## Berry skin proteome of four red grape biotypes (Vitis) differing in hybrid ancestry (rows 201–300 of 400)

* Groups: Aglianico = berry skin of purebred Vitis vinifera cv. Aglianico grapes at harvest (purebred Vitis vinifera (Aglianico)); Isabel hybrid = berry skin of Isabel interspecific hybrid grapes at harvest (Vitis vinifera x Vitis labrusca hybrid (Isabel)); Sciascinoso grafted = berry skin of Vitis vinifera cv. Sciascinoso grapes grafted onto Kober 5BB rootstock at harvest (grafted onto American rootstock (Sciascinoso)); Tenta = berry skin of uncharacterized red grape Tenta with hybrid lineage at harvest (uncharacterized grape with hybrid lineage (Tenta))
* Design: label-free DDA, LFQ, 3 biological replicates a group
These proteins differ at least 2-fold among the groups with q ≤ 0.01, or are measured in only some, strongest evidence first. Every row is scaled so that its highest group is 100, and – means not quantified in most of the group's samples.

VITISV_012581 (Chalcone-flavonone isomerase family protein) [A5BMU2]: Aglianico = 49, Isabel hybrid = 40, Sciascinoso grafted = 100, Tenta = 57; VIT_12s0057g01270 (AMP-dependent synthetase/ligase domain-containing protein) [D7TD95]: Aglianico = 100, Isabel hybrid = 46, Sciascinoso grafted = 53, Tenta = 43; VIT_03s0180g00070 (Cyclase-like protein 2) [A5B427]: Aglianico = 42, Isabel hybrid = 42, Sciascinoso grafted = 100, Tenta = 58; VIT_19s0014g01710 (EF-hand domain-containing protein) [E0CSC2]: Aglianico = 72, Isabel hybrid = 100, Sciascinoso grafted = 53, Tenta = 45; VIT_18s0001g14400 (Peptidyl-prolyl cis-trans isomerase) [A5AKD8]: Aglianico = 86, Isabel hybrid = 100, Sciascinoso grafted = 51, Tenta = 49; VIT_14s0108g00460 (Uncharacterized protein) [D7FBA7]: Aglianico = 70, Isabel hybrid = 41, Sciascinoso grafted = 69, Tenta = 100; VIT_15s0046g03180 (Remorin) [D7UC61]: Aglianico = 35, Isabel hybrid = 63, Sciascinoso grafted = 70, Tenta = 100; VIT_16s0022g01440 (transketolase) [F6HAM6]: Aglianico = 90, Isabel hybrid = 48, Sciascinoso grafted = 100, Tenta = 89; VIT_05s0020g03450 (40S ribosomal protein S18) [F6HDQ2]: Aglianico = 83, Isabel hybrid = 41, Sciascinoso grafted = 100, Tenta = 78; VIT_17s0053g00120 (Succinate--CoA ligase) [D7TXP9]: Aglianico = 63, Isabel hybrid = 100, Sciascinoso grafted = 43, Tenta = 57; VIT_18s0001g00760 (Plastocyanin) [E0CQV6]: Aglianico = 94, Isabel hybrid = 69, Sciascinoso grafted = 100, Tenta = 38; VIT_01s0011g02200 (Glutamine synthetase) [A5AP38]: Aglianico = 95, Isabel hybrid = 35, Sciascinoso grafted = 100, Tenta = 71; VIT_19s0014g03130 (DUF3700 domain-containing protein) [E0CSN8]: Aglianico = 36, Isabel hybrid = 79, Sciascinoso grafted = 100, Tenta = 69; VvF3h3 (Flavonoid 3-hydroxylase) [Q3C212]: Aglianico = 100, Isabel hybrid = 30, Sciascinoso grafted = 93, Tenta = 34; VIT_12s0028g01820 (Aspartate aminotransferase) [E0CTU3]: Aglianico = 52, Isabel hybrid = 100, Sciascinoso grafted = 45, Tenta = 42.
VIT_06s0004g07060 (E1 ubiquitin-activating enzyme) [F6GUM1]: Aglianico = 100, Isabel hybrid = 34, Sciascinoso grafted = 100, Tenta = 80; VITISV_009897 (4-hydroxy-4-methyl-2-oxoglutarate aldolase) [A5C7K4]: Aglianico = 52, Isabel hybrid = 46, Sciascinoso grafted = 77, Tenta = 100; VIT_01s0011g05190 (Bet v I/Major latex protein domain-containing protein) [F6HFG9]: Aglianico = 100, Isabel hybrid = 36, Sciascinoso grafted = 54, Tenta = 81; VIT_17s0000g00160 (glycine--tRNA ligase) [D7SH83]: Aglianico = 97, Isabel hybrid = 38, Sciascinoso grafted = 100, Tenta = 59; VIT_06s0004g04060 (Glutelin type-D 1) [A5ARE0]: Aglianico = 58, Isabel hybrid = 55, Sciascinoso grafted = 100, Tenta = 46; VIT_05s0020g02310 (pyruvate, phosphate dikinase) [F6HDJ6]: Aglianico = 100, Isabel hybrid = –, Sciascinoso grafted = 68, Tenta = 24; VIT_00s0531g00050 (Acetyl-CoA acetyltransferase, cytosolic 2) [F6HRX1]: Aglianico = 54, Isabel hybrid = 64, Sciascinoso grafted = 38, Tenta = 100; VIT_04s0023g03170 (GDP-mannose 4,6-dehydratase) [F6GWP0]: Aglianico = 49, Isabel hybrid = 31, Sciascinoso grafted = 80, Tenta = 100; VIT_00s0264g00100 (Phospholipase D) [F6HAH8]: Aglianico = 100, Isabel hybrid = 33, Sciascinoso grafted = 43, Tenta = 30; VIT_18s0001g14360 (Tubulin beta chain) [F6H1L2]: Aglianico = 50, Isabel hybrid = –, Sciascinoso grafted = 100, Tenta = 26; VITISV_003948 (NAD-dependent epimerase/dehydratase domain-containing protein) [A5AL13]: Aglianico = 79, Isabel hybrid = 37, Sciascinoso grafted = 100, Tenta = 76; VIT_18s0117g00130 (Inhibitor I9 domain-containing protein) [A5BSE8]: Aglianico = 43, Isabel hybrid = 100, Sciascinoso grafted = 58, Tenta = 50; CHS (Chalcone synthase) [P51090]: Aglianico = 40, Isabel hybrid = –, Sciascinoso grafted = 100, Tenta = 20; VIT_07s0005g02010 (Nitrogen regulatory protein P-II-like) [D7U2N2]: Aglianico = 41, Isabel hybrid = 75, Sciascinoso grafted = 100, Tenta = 62; VIT_13s0064g01450 (Thioredoxin-like protein Clot) [D7T2W1]: Aglianico = –, Isabel hybrid = 100, Sciascinoso grafted = 72, Tenta = 42.
VIT_01s0011g00690 (UDP-glucose 6-dehydrogenase) [F6HF82]: Aglianico = 100, Isabel hybrid = 29, Sciascinoso grafted = 93, Tenta = 49; VIT_16s0050g00850 (C2 domain-containing protein) [F6H6J3]: Aglianico = 53, Isabel hybrid = 100, Sciascinoso grafted = 71, Tenta = 46; VIT_00s0267g00030 (Membrane protein of ER body-like protein) [F6HRK5]: Aglianico = –, Isabel hybrid = 36, Sciascinoso grafted = –, Tenta = 100; VIT_14s0171g00400 (Amino acid transporter transmembrane domain-containing protein) [D7UBG5]: Aglianico = 69, Isabel hybrid = 99, Sciascinoso grafted = 39, Tenta = 100; TIL (Temperature-induced lipocalin) [Q38JC9]: Aglianico = 52, Isabel hybrid = 100, Sciascinoso grafted = 38, Tenta = 72; VIT_12s0028g01600 (AAA+ ATPase domain-containing protein) [F6H539]: Aglianico = 82, Isabel hybrid = 42, Sciascinoso grafted = 60, Tenta = 100; VIT_02s0025g03280 (Puromycin-sensitive aminopeptidase) [D7TVX5]: Aglianico = 100, Isabel hybrid = 57, Sciascinoso grafted = 48, Tenta = 71; VIT_07s0005g04750 (Succinate dehydrogenase subunit 6, mitochondrial) [D7U3A5]: Aglianico = 47, Isabel hybrid = 100, Sciascinoso grafted = 62, Tenta = 54; VIT_06s0061g00460 (Lactoylglutathione lyase) [D7SND0]: Aglianico = 51, Isabel hybrid = 100, Sciascinoso grafted = 46, Tenta = 98; VIT_03s0038g00800 (NADP-dependent oxidoreductase domain-containing protein) [D7U5G1]: Aglianico = 93, Isabel hybrid = 36, Sciascinoso grafted = 97, Tenta = 100; VIT_08s0007g06060 (glucan endo-1,3-beta-D-glucosidase) [F6HLL8]: Aglianico = –, Isabel hybrid = –, Sciascinoso grafted = 100, Tenta = 37; VIT_08s0007g03440 (AB hydrolase-1 domain-containing protein) [D7TJ60]: Aglianico = 100, Isabel hybrid = –, Sciascinoso grafted = 36, Tenta = 24; VIT_07s0141g00520 (Carboxypeptidase) [F6HWI4]: Aglianico = 47, Isabel hybrid = –, Sciascinoso grafted = 37, Tenta = 100; VIT_03s0132g00200 (methylmalonate-semialdehyde dehydrogenase (CoA acylating)) [D7TFV8]: Aglianico = 63, Isabel hybrid = 100, Sciascinoso grafted = 43, Tenta = 55; VITISV_038357 (Glycine cleavage system H protein) [A5BA00]: Aglianico = 100, Isabel hybrid = 36, Sciascinoso grafted = 74, Tenta = 94.
VIT_16s0098g01630 (Importin N-terminal domain-containing protein) [E0CV68]: Aglianico = 61, Isabel hybrid = 25, Sciascinoso grafted = 100, Tenta = 44; VIT_06s0009g00850 (Strictosidine synthase conserved region domain-containing protein) [F6HAA8]: Aglianico = 91, Isabel hybrid = 100, Sciascinoso grafted = 39, Tenta = 70; VIT_04s0023g03010 (Fructose-bisphosphate aldolase) [F6GWQ0]: Aglianico = 34, Isabel hybrid = –, Sciascinoso grafted = 68, Tenta = 100; VIT_19s0085g00380 (Phosphoglycerate kinase) [A5CAF8]: Aglianico = 62, Isabel hybrid = 44, Sciascinoso grafted = 100, Tenta = 94; VITISV_028913 (Osmotin-like protein) [A5BCS2]: Aglianico = 33, Isabel hybrid = –, Sciascinoso grafted = 100, Tenta = –; VIT_08s0040g02420 (40S ribosomal protein S23) [F6HQZ2]: Aglianico = 26, Isabel hybrid = –, Sciascinoso grafted = 26, Tenta = 100; VITISV_040054 (Carboxypeptidase) [A5AWV5]: Aglianico = 100, Isabel hybrid = 37, Sciascinoso grafted = 70, Tenta = 75; VIT_06s0009g00810 (beta-glucosidase) [F6HAB0]: Aglianico = 100, Isabel hybrid = 31, Sciascinoso grafted = 47, Tenta = 53; VIT_03s0038g03430 (Expansin-like A2) [D7U4W1]: Aglianico = 39, Isabel hybrid = –, Sciascinoso grafted = 76, Tenta = 100; VIT_02s0025g04050 (UBX domain-containing protein) [F6HUF2]: Aglianico = 100, Isabel hybrid = 26, Sciascinoso grafted = 45, Tenta = 37; VIT_06s0009g02230 (Cysteine proteinase inhibitor) [A5ANX3]: Aglianico = 40, Isabel hybrid = –, Sciascinoso grafted = 100, Tenta = –; VIT_16s0098g01200 (Probable 6-phosphogluconolactonase) [E0CVA1]: Aglianico = 43, Isabel hybrid = 82, Sciascinoso grafted = 100, Tenta = 56; VITISV_017917 (NADH:flavin oxidoreductase/NADH oxidase N-terminal domain-containing protein) [A5B154]: Aglianico = 78, Isabel hybrid = 33, Sciascinoso grafted = 100, Tenta = 73; VIT_14s0066g00220 (Elongation factor Tu) [F6HUT0]: Aglianico = 100, Isabel hybrid = 38, Sciascinoso grafted = 91, Tenta = 83; VIT_02s0025g04580 (3-hydroxy-3-methylglutaryl coenzyme A synthase) [D7TW88]: Aglianico = 44, Isabel hybrid = 100, Sciascinoso grafted = 61, Tenta = 82.
VIT_19s0014g01570 (RRM domain-containing protein) [A5ADJ5]: Aglianico = 58, Isabel hybrid = –, Sciascinoso grafted = 100, Tenta = 41; VIT_17s0000g08840 (Trans-2-enoyl-CoA reductase, mitochondrial) [D7SHN0]: Aglianico = 41, Isabel hybrid = 100, Sciascinoso grafted = 74, Tenta = 86; VIT_04s0008g05010 (DUF642 domain-containing protein) [F6H3T7]: Aglianico = 59, Isabel hybrid = 49, Sciascinoso grafted = 100, Tenta = 94; VIT_03s0038g04270 (STI1/HOP DP domain-containing protein) [D7U4N2]: Aglianico = 45, Isabel hybrid = 100, Sciascinoso grafted = 83, Tenta = 48; VIT_15s0046g03520 (Phosphomannomutase) [D7UC38]: Aglianico = 51, Isabel hybrid = 49, Sciascinoso grafted = 73, Tenta = 100; VIT_02s0025g01460 (Uncharacterized protein) [D7TVF9]: Aglianico = 31, Isabel hybrid = 100, Sciascinoso grafted = –, Tenta = 39; VIT_12s0057g00630 (Chlorophyll a-b binding protein, chloroplastic) [A5ASG6]: Aglianico = 42, Isabel hybrid = 33, Sciascinoso grafted = 100, Tenta = 31; VIT_13s0019g04410 (Dolichyl-diphosphooligosaccharide--protein glycosyltransferase subunit 1) [D7TM83]: Aglianico = 100, Isabel hybrid = 49, Sciascinoso grafted = 42, Tenta = 49; VIT_17s0000g05540 (Plasma membrane ATPase) [D7SIH5]: Aglianico = –, Isabel hybrid = 34, Sciascinoso grafted = –, Tenta = 100; VIT_19s0085g01030 (Metacaspase-5) [F6H9S5]: Aglianico = 47, Isabel hybrid = 59, Sciascinoso grafted = 100, Tenta = 80; psaB (Photosystem I P700 chlorophyll a apoprotein A2) [Q0ZJ21]: Aglianico = 100, Isabel hybrid = 46, Sciascinoso grafted = 78, Tenta = 78; VIT_03s0038g00720 (NADH dehydrogenase [ubiquinone] 1 beta subcomplex subunit 9) [F6I186]: Aglianico = 39, Isabel hybrid = 100, Sciascinoso grafted = 63, Tenta = –; VIT_11s0037g00180 (Leucine aminopeptidase 2, chloroplastic) [F6HYJ1]: Aglianico = 47, Isabel hybrid = 100, Sciascinoso grafted = 48, Tenta = 53; VIT_00s0370g00020 (Clathrin light chain) [F6HWS4]: Aglianico = 63, Isabel hybrid = 100, Sciascinoso grafted = 41, Tenta = 81; grip31 (Putative ripening-related protein) [Q9M4H7]: Aglianico = 48, Isabel hybrid = 51, Sciascinoso grafted = 77, Tenta = 100.
VIT_05s0124g00020 (Isocitrate lyase) [F6I3Q7]: Aglianico = 43, Isabel hybrid = 33, Sciascinoso grafted = 100, Tenta = 55; VIT_18s0001g00480 (CCT-beta) [F6H0C8]: Aglianico = 81, Isabel hybrid = 35, Sciascinoso grafted = 100, Tenta = 47; VIT_10s0116g01210 (Aspartic proteinase A1) [F6H7H1]: Aglianico = 81, Isabel hybrid = 100, Sciascinoso grafted = 48, Tenta = 59; VITISV_019712 (Acetyl-coenzyme A synthetase) [A5C3P0]: Aglianico = 71, Isabel hybrid = –, Sciascinoso grafted = 100, Tenta = 37; VIT_04s0023g00410 (Photosystem I reaction center subunit XI, chloroplastic) [A5AW35]: Aglianico = 36, Isabel hybrid = –, Sciascinoso grafted = –, Tenta = 100; VIT_09s0002g01800 (Acetyltransferase component of pyruvate dehydrogenase complex) [D7TZW9]: Aglianico = 49, Isabel hybrid = 100, Sciascinoso grafted = 45, Tenta = 59; VIT_07s0005g00290 (UspA domain-containing protein) [F6HZ39]: Aglianico = 74, Isabel hybrid = 41, Sciascinoso grafted = 100, Tenta = 31; VIT_12s0055g01110 (Chlorophyll a-b binding protein, chloroplastic) [A5ASW8]: Aglianico = 44, Isabel hybrid = 80, Sciascinoso grafted = 100, Tenta = 55; VIT_13s0073g00120 (40S ribosomal protein S17) [A5BHY1]: Aglianico = 68, Isabel hybrid = 49, Sciascinoso grafted = 100, Tenta = 88; VIT_10s0003g03180 (Phospho-N-acetylmuramoyl-pentapeptide-transferase-like) [D7TK38]: Aglianico = 37, Isabel hybrid = –, Sciascinoso grafted = 100, Tenta = –; VIT_18s0001g09990 (Uncharacterized protein) [F6GZY7]: Aglianico = 100, Isabel hybrid = 42, Sciascinoso grafted = 58, Tenta = 61; VIT_17s0000g03620 (20 kDa chaperonin, chloroplastic) [D7SIZ7]: Aglianico = 49, Isabel hybrid = 100, Sciascinoso grafted = 66, Tenta = 90; B2ZP01 (Beta-1,3-glucanase): Aglianico = –, Isabel hybrid = –, Sciascinoso grafted = 100, Tenta = 40; VIT_12s0142g00610 (Citrate synthase) [D7TMQ2]: Aglianico = 87, Isabel hybrid = 100, Sciascinoso grafted = 49, Tenta = 75; VIT_11s0052g00290 (60S ribosomal protein L7-4) [F6GXJ2]: Aglianico = 73, Isabel hybrid = 47, Sciascinoso grafted = 98, Tenta = 100.
VIT_17s0000g04660 (Agmatine deiminase) [D7SIR1]: Aglianico = 98, Isabel hybrid = 44, Sciascinoso grafted = 83, Tenta = 100; VIT_16s0050g01490 (Uncharacterized protein) [E0CUS6]: Aglianico = 45, Isabel hybrid = 100, Sciascinoso grafted = 82, Tenta = 93; VIT_05s0062g01180 (Importin N-terminal domain-containing protein) [F6I4A5]: Aglianico = 45, Isabel hybrid = –, Sciascinoso grafted = 27, Tenta = 100; VITISV_011364 (40S ribosomal protein S7) [A5AFQ8]: Aglianico = 87, Isabel hybrid = 50, Sciascinoso grafted = 100, Tenta = 85; VIT_07s0005g02620 (proline--tRNA ligase) [D7U2U2]: Aglianico = 68, Isabel hybrid = 33, Sciascinoso grafted = 100, Tenta = –; VIT_02s0025g01580 (UDP-glucose 4-epimerase) [A5BGY1]: Aglianico = 93, Isabel hybrid = 96, Sciascinoso grafted = 42, Tenta = 100; VIT_01s0011g00560 (Plasma membrane-associated cation-binding protein 1) [A5B3K2]: Aglianico = 100, Isabel hybrid = 43, Sciascinoso grafted = 79, Tenta = 62; VIT_02s0025g01500 (Nucleoside diphosphate kinase) [A5BVN4]: Aglianico = 46, Isabel hybrid = 100, Sciascinoso grafted = 89, Tenta = 71; VIT_16s0039g01860 (RRM domain-containing protein) [D7T7N4]: Aglianico = 60, Isabel hybrid = 100, Sciascinoso grafted = 44, Tenta = 68; VIT_13s0019g02090 (Thylakoid lumenal 15 kDa protein 1, chloroplastic) [D7TLP9]: Aglianico = 29, Isabel hybrid = –, Sciascinoso grafted = 37, Tenta = 100.